Proteome of human K562 leukaemia cells at three cysteine levels

K562, a human chronic myeloid leukaemia cell line, was grown for 24 hours in cysteine-free medium, complete medium, or medium with tenfold excess cysteine, and whole-cell proteins were quantified.

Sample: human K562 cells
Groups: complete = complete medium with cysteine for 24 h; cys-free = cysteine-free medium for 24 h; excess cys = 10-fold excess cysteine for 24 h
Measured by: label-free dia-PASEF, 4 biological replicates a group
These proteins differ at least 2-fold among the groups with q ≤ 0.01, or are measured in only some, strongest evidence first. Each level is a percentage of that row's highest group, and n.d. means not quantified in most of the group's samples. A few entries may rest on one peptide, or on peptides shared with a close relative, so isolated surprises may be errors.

Gene	Protein id	Protein	complete	cys-free	excess cys
MT2A	P02795	Metallothionein-2	76	100	4
NDUFA4	O00483	Cytochrome c oxidase subunit NDUFA4	76	100	14
PCLAF	Q15004	PCNA-associated factor	75	100	35
COX19	Q49B96	Cytochrome c oxidase assembly protein COX19	66	100	29
FOSL1	P15407	Fos-related antigen 1	67	100	22
BBLN	Q9BUW7	Bublin coiled-coil protein	100	98	37
CCDC85B	Q15834	Coiled-coil domain-containing protein 85B	100	75	28
DNAJB4	Q9UDY4	DnaJ homolog subfamily B member 4	40	45	100
CYREN	Q9BWK5	Cell cycle regulator of non-homologous end joining	83	100	38
SDHAF2	Q9NX18	Succinate dehydrogenase assembly factor 2, mitochondrial	39	44	100
CNBP	P62633	CCHC-type zinc finger nucleic acid binding protein	90	100	46
PRAME	P78395	Melanoma antigen preferentially expressed in tumors	100	76	40
JUND	P17535	Transcription factor JunD	88	100	44
GTSF1	Q8WW33	Gametocyte-specific factor 1	92	100	47
AUNIP	Q9H7T9	Aurora kinase A- and ninein-interacting protein	91	100	36
CBFA2T3	O75081	Protein CBFA2T3	74	100	39
MEX3B	Q6ZN04	RNA-binding protein MEX3B	65	100	39
ZNF646	O15015	Zinc finger protein 646	71	100	38
CMC1	Q7Z7K0	COX assembly mitochondrial protein homolog	96	100	49
CRIPT	Q9P021	Cysteine-rich PDZ-binding protein	100	84	44
SH2D2A	Q9NP31	SH2 domain-containing protein 2A	76	100	37
ZFAND3	Q9H8U3	AN1-type zinc finger protein 3	61	100	39
REXO4	Q9GZR2	RNA exonuclease 4	45	43	100
PPAN	Q9NQ55	Suppressor of SWI4 1 homolog	42	44	100
ZSCAN26	Q16670	Zinc finger and SCAN domain-containing protein 26	99	100	47
ZEB2	O60315	Zinc finger E-box-binding homeobox 2	67	100	48
TFAP4	Q01664	Transcription factor AP-4	91	100	46
ZNF595	Q8IYB9	Zinc finger protein 595	74	100	48
CCDC28B	Q9BUN5	Coiled-coil domain-containing protein 28B	100	93	46
UBXN10	Q96LJ8	UBX domain-containing protein 10	85	100	44
TIPIN	Q9BVW5	TIMELESS-interacting protein	93	100	47
CHCHD5	Q9BSY4	Coiled-coil-helix-coiled-coil-helix domain-containing protein 5	83	100	49
ZNF428	Q96B54	Zinc finger protein 428	83	100	49
RRM2	P31350	Ribonucleoside-diphosphate reductase subunit M2	92	100	49
JUNB	P17275	Transcription factor JunB	72	100	47
TCF3	P15923	Transcription factor E2-alpha	100	82	47
UBE2H	P62256	Ubiquitin-conjugating enzyme E2 H	72	49	100
CDC42BPA	Q5VT25	Serine/threonine-protein kinase MRCK alpha	53	49	100

Metallothionein MT2A rises in cysteine-free medium and falls sharply with excess cysteine. The cytochrome c oxidase-related proteins NDUFA4 and COX19 follow the same pattern. AP-1 family factors (FOSL1, JUNB, JUND) are modestly highest without cysteine.